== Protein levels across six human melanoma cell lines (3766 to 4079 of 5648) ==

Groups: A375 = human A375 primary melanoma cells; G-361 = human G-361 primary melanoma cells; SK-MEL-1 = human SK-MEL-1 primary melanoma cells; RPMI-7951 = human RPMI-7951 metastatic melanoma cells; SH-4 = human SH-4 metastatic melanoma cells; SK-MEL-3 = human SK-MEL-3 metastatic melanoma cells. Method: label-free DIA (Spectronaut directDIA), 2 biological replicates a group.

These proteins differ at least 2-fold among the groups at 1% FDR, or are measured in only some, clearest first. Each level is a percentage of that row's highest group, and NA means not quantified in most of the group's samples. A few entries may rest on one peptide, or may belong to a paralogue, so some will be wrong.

Gene,Description,A375,G-361,SK-MEL-1,RPMI-7951,SH-4,SK-MEL-3
NUBP2,Cytosolic Fe-S cluster assembly factor NUBP2,98,53,100,42,61,73
CCDC134,Coiled-coil domain-containing protein 134,43,73,57,82,41,100
FBXW8,F-box/WD repeat-containing protein 8,100,61,39,66,26,29
TMEM115,Transmembrane protein 115,60,92,56,100,40,84
OCRL,Inositol polyphosphate 5-phosphatase OCRL,63,100,72,42,62,51
DDX20,Probable ATP-dependent RNA helicase DDX20,100,32,72,80,97,76
PSMC3IP,Homologous-pairing protein 2 homolog,26,37,100,55,88,40
NFATC4,"Nuclear factor of activated T-cells, cytoplasmic 4",68,53,67,81,39,100
DBNL,Drebrin-like protein,62,95,86,75,41,100
YARS1,"Tyrosine--tRNA ligase, cytoplasmic",100,51,45,64,43,49
FBXW11,F-box/WD repeat-containing protein 11,55,60,85,36,73,100
MLLT3,Protein AF-9,100,45,39,49,19,NA
RNF40,E3 ubiquitin-protein ligase BRE1B,65,36,86,100,73,67
DNM3,Dynamin-3,99,25,31,100,31,40
COL7A1,Collagen alpha-1(VII) chain,18,18,18,100,17,22
PPM1F,Protein phosphatase 1F,83,64,72,42,100,84
RIMOC1,RAB7A-interacting MON1-CCZ1 complex subunit 1,82,100,94,37,75,54
AAK1,AP2-associated protein kinase 1,58,84,83,67,100,39
VAMP4,Vesicle-associated membrane protein 4,52,39,33,65,49,100
HDDC3,"Guanosine-3',5'-bis(diphosphate) 3'-pyrophosphohydrolase MESH1",100,88,60,63,49,37
MGRN1,E3 ubiquitin-protein ligase MGRN1,40,84,31,49,47,100
BABAM2,BRISC and BRCA1-A complex member 2,100,68,61,56,62,41
IL17RA,Interleukin-17 receptor A,NA,NA,72,16,24,100
TSEN54,tRNA-splicing endonuclease subunit Sen54,100,63,53,33,61,90
SUFU,Suppressor of fused homolog,92,32,42,100,36,39
CCDC124,Coiled-coil domain-containing protein 124,66,100,46,64,53,34
MCUR1,Mitochondrial calcium uniporter regulator 1,53,31,100,49,53,63
EPB41L2,Band 4.1-like protein 2,55,44,51,100,45,55
DCAF10,DDB1- and CUL4-associated factor 10,91,100,57,14,NA,NA
RAVER2,Ribonucleoprotein PTB-binding 2,69,77,100,27,59,51
C11orf68,UPF0696 protein C11orf68,95,52,61,100,44,77
TJP1,Tight junction protein 1,55,45,62,100,33,41
EPS15L1,Epidermal growth factor receptor substrate 15-like 1,69,100,93,55,57,40
TASOR,Protein TASOR,100,77,41,89,46,57
PHRF1,PHD and RING finger domain-containing protein 1,67,78,100,62,38,71
POLD1,DNA polymerase delta catalytic subunit,72,52,67,100,63,39
RMND1,Required for meiotic nuclear division protein 1 homolog,72,89,38,100,35,69
PPIG,Peptidyl-prolyl cis-trans isomerase G,42,88,66,100,75,58
METTL21A,Protein N-lysine methyltransferase METTL21A,49,100,80,27,100,41
NPL,N-acetylneuraminate lyase,50,36,23,NA,NA,100
ELP1,Elongator complex protein 1,100,97,55,80,74,41
ACOX3,Peroxisomal acyl-coenzyme A oxidase 3,94,38,100,36,65,36
TWF2,Twinfilin-2,94,100,52,80,43,52
PAK4,Serine/threonine-protein kinase PAK 4,100,51,96,75,81,39
ERP29,Endoplasmic reticulum resident protein 29,49,85,35,54,78,100
DNAJC21,DnaJ homolog subfamily C member 21,47,33,100,39,35,43
NMI,N-myc-interactor,91,35,66,100,64,67
ACACA,Acetyl-CoA carboxylase 1,86,70,100,58,96,43
DPF2,Zinc finger protein ubi-d4,100,61,61,86,43,42
DNAAF10,Dynein axonemal assembly factor 10,86,100,39,69,46,76
NFXL1,NF-X1-type zinc finger protein NFXL1,77,50,100,45,36,47
PTAR1,Protein prenyltransferase alpha subunit repeat-containing protein 1,62,67,55,50,100,36
ILF2,Interleukin enhancer-binding factor 2,100,63,50,86,59,45
FER,Tyrosine-protein kinase Fer,34,69,54,28,100,56
CKAP5,Cytoskeleton-associated protein 5,52,48,100,45,47,42
PMM2,Phosphomannomutase 2,100,82,58,56,44,86
NR2C2AP,Nuclear receptor 2C2-associated protein,100,50,80,34,95,46
UBL3,Ubiquitin-like protein 3,33,66,100,25,34,83
CALCOCO2,Calcium-binding and coiled-coil domain-containing protein 2,29,39,63,37,51,100
NEDD9,Enhancer of filamentation 1,36,59,100,15,22,50
TMA7,Translation machinery-associated protein 7,45,99,39,61,85,100
RSRC2,Arginine/serine-rich coiled-coil protein 2,100,50,94,90,79,40
TMTC3,Protein O-mannosyl-transferase TMTC3,46,42,23,100,38,66
ARNT2,Aryl hydrocarbon receptor nuclear translocator 2,100,32,46,NA,51,54
MFN1,Mitofusin-1,54,100,81,69,42,71
MEF2C,Myocyte-specific enhancer factor 2C,40,23,100,46,68,26
MAP2,Microtubule-associated protein 2,73,32,100,84,20,25
ENDOG,"Endonuclease G, mitochondrial",17,89,58,68,100,64
FASTKD3,"FAST kinase domain-containing protein 3, mitochondrial",31,83,46,27,100,50
GNL2,Nucleolar GTP-binding protein 2,66,100,47,42,47,93
IGSF3,Immunoglobulin superfamily member 3,36,91,58,100,61,54
NUP214,Nuclear pore complex protein Nup214,100,84,43,81,57,52
CRCP,DNA-directed RNA polymerase III subunit RPC9,91,44,41,56,38,100
NDUFAF7,"Protein arginine methyltransferase NDUFAF7, mitochondrial",100,89,41,58,48,46
DYNC2H1,Cytoplasmic dynein 2 heavy chain 1,100,32,41,55,39,50
ARGLU1,Arginine and glutamate-rich protein 1,81,69,55,100,36,51
GPN2,GPN-loop GTPase 2,100,33,52,68,42,47
NUDCD2,NudC domain-containing protein 2,100,66,91,44,98,85
SERPINE2,Glia-derived nexin,92,39,100,56,52,90
SELENOF,Selenoprotein F,54,38,57,100,58,54
NR2C2,Nuclear receptor subfamily 2 group C member 2,63,49,62,100,61,34
PBDC1,Protein PBDC1,53,64,59,68,100,39
TKT,Transketolase,90,94,43,100,60,73
LUZP1,Leucine zipper protein 1,62,72,69,100,41,49
DHTKD1,2-oxoadipate dehydrogenase complex component E1,72,39,48,100,59,56
PBX2,Pre-B-cell leukemia transcription factor 2,66,51,37,100,76,37
PAXX,Protein PAXX,87,100,81,65,89,39
ATP5IF1,"ATPase inhibitor, mitochondrial",85,50,32,100,41,53
TBC1D24,TBC1 domain family member 24,84,45,100,36,42,47
VWA3B,von Willebrand factor A domain-containing protein 3B,100,67,76,44,78,42
NEPRO,Nucleolus and neural progenitor protein,56,100,47,36,47,38
USP1,Ubiquitin carboxyl-terminal hydrolase 1,28,39,87,45,100,62
DOHH,Deoxyhypusine hydroxylase,72,42,100,53,78,61
ATP5PF,"ATP synthase peripheral stalk subunit F6, mitochondrial",56,50,100,57,55,43
ILF3,Interleukin enhancer-binding factor 3,100,60,50,86,60,45
PNPT1,"Polyribonucleotide nucleotidyltransferase 1, mitochondrial",56,70,43,55,93,100
IQGAP1,Ras GTPase-activating-like protein IQGAP1,45,100,66,96,69,73
CENPH,Centromere protein H,100,44,96,77,61,37
REEP3,Receptor expression-enhancing protein 3,33,42,74,100,48,88
PHAF1,Phagosome assembly factor 1,92,84,100,39,70,56
VPS18,Vacuolar protein sorting-associated protein 18 homolog,49,91,93,44,72,100
HRAS,GTPase HRas,35,72,51,100,61,63
AAMP,Angio-associated migratory cell protein,41,76,79,40,100,93
ERCC1,DNA excision repair protein ERCC-1,100,58,47,69,44,40
DPH6,Diphthine--ammonia ligase,70,69,100,52,91,40
CYB561D2,Transmembrane reductase CYB561D2,45,43,25,100,57,90
TEC,Tyrosine-protein kinase Tec,22,34,100,71,40,15
PHF2,Lysine-specific demethylase PHF2,100,61,64,99,44,41
NPM1,Nucleophosmin,92,79,84,43,62,100
PGLS,6-phosphogluconolactonase,86,100,62,42,59,56
SHOC2,Leucine-rich repeat protein SHOC-2,92,51,90,68,100,36
MAP3K20,Mitogen-activated protein kinase kinase kinase 20,42,58,88,100,71,47
RIPK4,Receptor-interacting serine/threonine-protein kinase 4,96,79,38,48,54,100
IARS2,"Isoleucine--tRNA ligase, mitochondrial",79,45,80,51,100,70
SLC25A10,Mitochondrial dicarboxylate carrier,91,30,100,97,61,38
DENND11,DENN domain-containing protein 11,39,46,59,28,100,97
LIMK1,LIM domain kinase 1,39,100,45,36,56,87
PDZD8,PDZ domain-containing protein 8,51,49,91,100,92,15
PHKB,Phosphorylase b kinase regulatory subunit beta,98,56,100,47,81,37
MAP3K3,Mitogen-activated protein kinase kinase kinase 3,39,47,62,36,62,100
QPCT,Glutaminyl-peptide cyclotransferase,NA,53,87,NA,36,100
TOPBP1,DNA topoisomerase 2-binding protein 1,34,55,61,56,100,58
TBC1D17,TBC1 domain family member 17,58,100,74,58,52,42
PIK3CA,"Phosphatidylinositol 4,5-bisphosphate 3-kinase catalytic subunit alpha isoform",59,68,100,79,72,38
TSEN2,tRNA-splicing endonuclease subunit Sen2,100,62,39,31,45,75
EP400,E1A-binding protein p400,37,40,100,64,43,43
BIRC7,Baculoviral IAP repeat-containing protein 7,NA,35,100,27,84,64
SLC25A16,Solute carrier family 25 member 16,NA,97,41,44,18,100
TMEM70,"Transmembrane protein 70, mitochondrial",49,31,79,43,100,42
HECTD1,E3 ubiquitin-protein ligase HECTD1,55,40,100,74,54,46
PARVB,Beta-parvin,40,57,85,100,63,57
VIRMA,Protein virilizer homolog,77,45,45,100,39,45
DNAJA3,"DnaJ homolog subfamily A member 3, mitochondrial",73,48,88,44,78,100
GGCX,Vitamin K-dependent gamma-carboxylase,25,100,27,73,49,65
EXOSC5,Exosome complex component RRP46,100,52,47,74,47,43
CANT1,Soluble calcium-activated nucleotidase 1,39,100,85,58,95,99
AMFR,E3 ubiquitin-protein ligase AMFR,26,49,100,59,71,52
ADSS2,Adenylosuccinate synthetase isozyme 2,99,44,53,58,100,57
TOMM34,Mitochondrial import receptor subunit TOM34,81,52,100,43,64,49
NKAPD1,Uncharacterized protein NKAPD1,100,32,65,88,33,58
PM20D2,Xaa-Arg dipeptidase,53,36,100,44,34,75
CTNNA1,Catenin alpha-1,62,62,100,55,75,42
YWHAG,14-3-3 protein gamma,58,75,47,42,69,100
TMEM222,Transmembrane protein 222,51,47,34,79,79,100
LTV1,Protein LTV1 homolog,100,49,41,77,44,45
PPP4R2,Serine/threonine-protein phosphatase 4 regulatory subunit 2,100,65,42,89,63,54
IDH3G,"Isocitrate dehydrogenase [NAD] subunit gamma, mitochondrial",48,55,58,38,39,100
MAP3K11,Mitogen-activated protein kinase kinase kinase 11,36,60,47,33,42,100
RMDN2,Regulator of microtubule dynamics protein 2,30,53,35,63,45,100
SPCS2,Signal peptidase complex subunit 2,26,57,43,85,54,100
GATAD2B,Transcriptional repressor p66-beta,100,65,41,63,54,40
GABPA,GA-binding protein alpha chain,87,57,68,100,72,40
KRR1,KRR1 small subunit processome component homolog,77,100,86,43,45,42
APTX,Aprataxin,77,99,100,34,82,48
INCENP,Inner centromere protein,39,74,97,88,100,98
EDRF1,Erythroid differentiation-related factor 1,100,67,49,30,63,37
FBXL12,F-box/LRR-repeat protein 12,73,78,35,100,61,95
SMARCD3,SWI/SNF-related matrix-associated actin-dependent regulator of chromatin subfamily D member 3,99,62,45,100,54,45
SHISA4,Protein shisa-4,NA,35,19,51,21,100
PPA1,Inorganic pyrophosphatase,72,68,64,63,100,44
RPP38,Ribonuclease P protein subunit p38,77,100,40,64,36,59
MPDZ,Multiple PDZ domain protein,93,55,75,77,100,39
HDDC2,5'-deoxynucleotidase HDDC2,84,59,100,65,43,73
BCKDHB,"2-oxoisovalerate dehydrogenase subunit beta, mitochondrial",55,62,57,100,36,91
GAGE13,G antigen 13,100,NA,22,21,40,24
SPAG7,Sperm-associated antigen 7,78,38,68,62,100,52
PIP4K2A,Phosphatidylinositol 5-phosphate 4-kinase type-2 alpha,38,55,100,58,93,53
NOP2,28S rRNA (cytosine(4447)-C(5))-methyltransferase,100,92,50,66,41,79
PPP4R3B,Serine/threonine-protein phosphatase 4 regulatory subunit 3B,100,48,38,70,52,48
TXN2,"Thioredoxin, mitochondrial",52,85,96,44,30,100
TIMMDC1,"Complex I assembly factor TIMMDC1, mitochondrial",31,100,34,27,68,43
TMEM87A,Transmembrane protein 87A,78,100,39,76,60,96
GGA1,ADP-ribosylation factor-binding protein GGA1,40,86,100,46,91,50
CAB39L,Calcium-binding protein 39-like,44,98,100,30,67,77
TRADD,Tumor necrosis factor receptor type 1-associated DEATH domain protein,38,83,100,59,43,58
VPS36,Vacuolar protein-sorting-associated protein 36,100,54,60,47,41,61
MTFR1L,Mitochondrial fission regulator 1-like,93,55,100,51,42,62
NOM1,Nucleolar MIF4G domain-containing protein 1,52,95,72,57,44,100
C4orf33,UPF0462 protein C4orf33,28,100,NA,46,90,100
PPP2R5B,Serine/threonine-protein phosphatase 2A 56 kDa regulatory subunit beta isoform,58,48,49,49,32,100
GOLGA2,Golgin subfamily A member 2,43,100,45,69,46,38
CDCA5,Sororin,42,26,100,62,89,81
TMLHE,"Trimethyllysine dioxygenase, mitochondrial",50,100,51,53,35,97
LZTS2,Leucine zipper putative tumor suppressor 2,56,50,100,59,54,29
DENND4C,DENN domain-containing protein 4C,91,64,100,43,69,36
DYNLRB1,Dynein light chain roadblock-type 1,44,77,87,58,66,100
TSKS,Testis-specific serine kinase substrate,100,64,99,56,49,41
CAPNS1,Calpain small subunit 1,80,68,74,100,64,41
MOGS,Mannosyl-oligosaccharide glucosidase,54,62,25,89,54,100
EDEM3,ER degradation-enhancing alpha-mannosidase-like protein 3,63,64,33,91,73,100
DNAJA2,DnaJ homolog subfamily A member 2,100,46,67,74,49,51
CBFB,Core-binding factor subunit beta,56,38,100,61,70,70
ITFG1,T-cell immunomodulatory protein,36,36,100,82,79,64
YWHAH,14-3-3 protein eta,36,90,100,66,29,76
MAML1,Mastermind-like protein 1,82,24,58,84,27,100
BBS9,Protein PTHB1,66,32,100,46,26,39
UCK2,Uridine-cytidine kinase 2,62,70,69,55,100,44
RAB3GAP2,Rab3 GTPase-activating protein non-catalytic subunit,70,52,42,67,100,91
EBNA1BP2,Probable rRNA-processing protein EBP2,77,100,48,46,48,68
SETD2,Histone-lysine N-methyltransferase SETD2,68,43,39,100,43,41
YY1,Transcriptional repressor protein YY1,100,86,39,93,98,78
PDE4DIP,Myomegalin,57,100,44,39,41,50
BORCS7,BLOC-1-related complex subunit 7,88,100,75,44,42,66
ANKRD34A,Ankyrin repeat domain-containing protein 34A,100,49,NA,NA,18,NA
L2HGDH,"L-2-hydroxyglutarate dehydrogenase, mitochondrial",96,76,100,38,72,72
RGS20,Regulator of G-protein signaling 20,NA,76,80,18,100,43
LRP12,Low-density lipoprotein receptor-related protein 12,NA,33,100,25,57,51
ARF6,ADP-ribosylation factor 6,48,37,99,90,100,38
SLTM,SAFB-like transcription modulator,100,72,55,74,37,44
CLCN3,H(+)/Cl(-) exchange transporter 3,42,45,98,35,53,100
ASAP1,"Arf-GAP with SH3 domain, ANK repeat and PH domain-containing protein 1",41,55,71,63,100,73
MANBAL,Protein MANBAL,21,31,15,46,100,74
MORC3,MORC family CW-type zinc finger protein 3,43,48,100,51,54,91
BUD13,BUD13 homolog,100,40,61,81,54,43
TUBB2A,Tubulin beta-2A chain,43,100,79,90,71,61
ZNF516,Zinc finger protein 516,73,100,82,60,86,36
CASP6,Caspase-6,48,57,76,58,100,34
CCDC90B,"Coiled-coil domain-containing protein 90B, mitochondrial",47,46,65,64,31,100
HDGFL2,Hepatoma-derived growth factor-related protein 2,98,71,49,100,48,37
TBL1XR1,F-box-like/WD repeat-containing protein TBL1XR1,86,61,59,100,61,38
HADH,"Hydroxyacyl-coenzyme A dehydrogenase, mitochondrial",63,43,96,100,67,83
FBXO11,F-box only protein 11,34,100,60,93,85,80
BRD7,Bromodomain-containing protein 7,100,39,44,77,56,37
HACD3,Very-long-chain (3R)-3-hydroxyacyl-CoA dehydratase 3,24,46,43,57,45,100
KLHL26,Kelch-like protein 26,100,64,29,37,32,41
SIPA1L2,Signal-induced proliferation-associated 1-like protein 2,100,33,72,85,25,42
TRAP1,"Heat shock protein 75 kDa, mitochondrial",66,43,84,44,100,58
ID4,DNA-binding protein inhibitor ID-4,24,46,100,NA,54,NA
UBE2E3,Ubiquitin-conjugating enzyme E2 E3,37,43,85,100,88,51
CARHSP1,Calcium-regulated heat-stable protein 1,100,52,76,51,39,61
LPCAT4,Lysophospholipid acyltransferase LPCAT4,80,78,32,100,62,50
MAN2B1,Lysosomal alpha-mannosidase,63,45,100,68,39,58
CLCN2,Chloride channel protein 2,89,100,30,55,72,73
KIF14,Kinesin-like protein KIF14,89,49,92,100,99,37
TMEM177,Transmembrane protein 177,43,83,66,40,100,98
TMPO,"Lamina-associated polypeptide 2, isoform alpha",62,32,51,100,76,38
TSNAX,Translin-associated protein X,47,87,69,46,82,100
EXT2,Exostosin-2,32,100,45,57,88,79
EI24,Etoposide-induced protein 2.4 homolog,22,23,31,39,32,100
GCSH,"Glycine cleavage system H protein, mitochondrial",77,77,75,80,100,42
NCAPD3,Condensin-2 complex subunit D3,38,58,100,83,54,75
DPP9,Dipeptidyl peptidase 9,80,100,63,61,51,40
CNPY3,Protein canopy homolog 3,42,62,46,100,93,74
MACROH2A1,Core histone macro-H2A.1,100,41,78,69,80,60
EFCAB7,EF-hand calcium-binding domain-containing protein 7,61,100,80,24,21,88
FRMD4A,FERM domain-containing protein 4A,87,59,41,100,45,61
NTAN1,Protein N-terminal asparagine amidohydrolase,51,77,100,41,47,59
RAB29,Ras-related protein Rab-7L1,32,29,69,35,73,100
SSBP1,"Single-stranded DNA-binding protein, mitochondrial",76,78,49,41,59,100
PHF21A,PHD finger protein 21A,100,59,55,71,45,34
SCFD1,Sec1 family domain-containing protein 1,61,59,41,100,53,41
H3-3A,Histone H3.3,57,34,29,100,83,22
FLOT2,Flotillin-2,32,35,100,64,67,40
BCL9L,B-cell CLL/lymphoma 9-like protein,58,31,100,91,65,31
GTSE1,G2 and S phase-expressed protein 1,NA,23,100,24,41,82
RPS6KB1,Ribosomal protein S6 kinase beta-1,89,50,100,39,68,61
PRKCI,Protein kinase C iota type,66,60,61,45,100,41
SKAP2,Src kinase-associated phosphoprotein 2,57,97,NA,18,36,100
ZC3H7B,Zinc finger CCCH domain-containing protein 7B,39,50,93,58,100,45
EML3,Echinoderm microtubule-associated protein-like 3,100,55,40,52,54,49
RAI14,Ankycorbin,60,45,45,100,54,91
SND1,Staphylococcal nuclease domain-containing protein 1,44,100,49,50,59,73
SLC35B1,Solute carrier family 35 member B1,16,51,76,34,100,93
DUS3L,tRNA-dihydrouridine(47) synthase [NAD(P)(+)]-like,100,62,60,74,40,54
TARBP2,RISC-loading complex subunit TARBP2,76,70,33,40,100,49
SMARCB1,SWI/SNF-related matrix-associated actin-dependent regulator of chromatin subfamily B member 1,100,61,52,97,43,51
ZC3H10,Zinc finger CCCH domain-containing protein 10,100,78,26,90,41,66
PXK,PX domain-containing protein kinase-like protein,55,78,67,100,37,52
SYNCRIP,Heterogeneous nuclear ribonucleoprotein Q,100,59,52,98,47,51
PREPL,Prolyl endopeptidase-like,45,76,72,43,100,73
RCCD1,RCC1 domain-containing protein 1,100,49,34,100,84,88
KIF15,Kinesin-like protein KIF15,36,52,47,100,93,71
SEC11A,Signal peptidase complex catalytic subunit SEC11A,28,52,35,89,49,100
VRK3,Serine/threonine-protein kinase VRK3,68,43,47,50,100,33
ALG6,"Dolichyl pyrophosphate Man9GlcNAc2 alpha-1,3-glucosyltransferase",31,25,30,39,75,100
EPM2AIP1,EPM2A-interacting protein 1,34,59,39,62,32,100
OTUD4,OTU domain-containing protein 4,100,42,63,77,66,49
CTDNEP1,CTD nuclear envelope phosphatase 1,53,29,59,88,57,100
USP8,Ubiquitin carboxyl-terminal hydrolase 8,71,100,56,65,57,41
RBKS,Ribokinase,45,100,27,74,46,63
TNS3,Tensin-3,56,50,32,100,40,72
PRKRIP1,PRKR-interacting protein 1,56,54,76,37,56,100
SYNRG,Synergin gamma,79,83,100,36,69,64
PTS,6-pyruvoyl tetrahydrobiopterin synthase,100,31,NA,66,89,83
FAM168A,Protein FAM168A,100,52,85,56,65,38
RAD54B,DNA repair and recombination protein RAD54B,24,35,44,NA,100,34
PRR11,Proline-rich protein 11,NA,39,72,30,68,100
LANCL2,LanC-like protein 2,75,69,56,81,45,100
DHX29,ATP-dependent RNA helicase DHX29,75,78,43,79,100,54
MCTS1,Malignant T-cell-amplified sequence 1,88,65,100,45,59,62
YPEL5,Protein yippee-like 5,100,41,45,65,53,84
SCRIB,Protein scribble homolog,60,56,41,71,100,45
SET,Protein SET,100,89,47,73,59,44
ARID4B,AT-rich interactive domain-containing protein 4B,100,30,47,74,64,44
CYB5B,Cytochrome b5 type B,23,38,100,44,41,58
VMP1,Vacuole membrane protein 1,24,63,66,36,75,100
PER1,Period circadian protein homolog 1,65,84,100,42,93,91
ZRANB2,Zinc finger Ran-binding domain-containing protein 2,100,64,65,51,39,51
CCDC186,Coiled-coil domain-containing protein 186,57,69,100,52,41,31
PDHX,"Pyruvate dehydrogenase protein X component, mitochondrial",54,43,86,41,51,100
TOP2B,DNA topoisomerase 2-beta,37,54,43,100,58,32
PDIA6,Protein disulfide-isomerase A6,56,45,69,100,88,72
STAG1,Cohesin subunit SA-1,63,41,56,100,56,40
OGDH,2-oxoglutarate dehydrogenase complex component E1,52,45,66,58,43,100
SF3B5,Splicing factor 3B subunit 5,76,61,56,100,51,43
HEMK2,Methyltransferase HEMK2,43,30,100,25,63,94
LRRC41,Leucine-rich repeat-containing protein 41,100,62,34,99,99,54
PPHLN1,Periphilin-1,100,87,33,79,57,67
CLCN5,H(+)/Cl(-) exchange transporter 5,32,38,80,33,83,100
SCP2,Sterol carrier protein 2,59,100,59,76,44,58
RABL6,Rab-like protein 6,51,83,100,34,81,63
FHOD1,FH1/FH2 domain-containing protein 1,100,53,77,69,48,40
WIZ,Protein Wiz,88,68,69,100,57,35
CCDC9,Coiled-coil domain-containing protein 9,68,40,86,100,52,55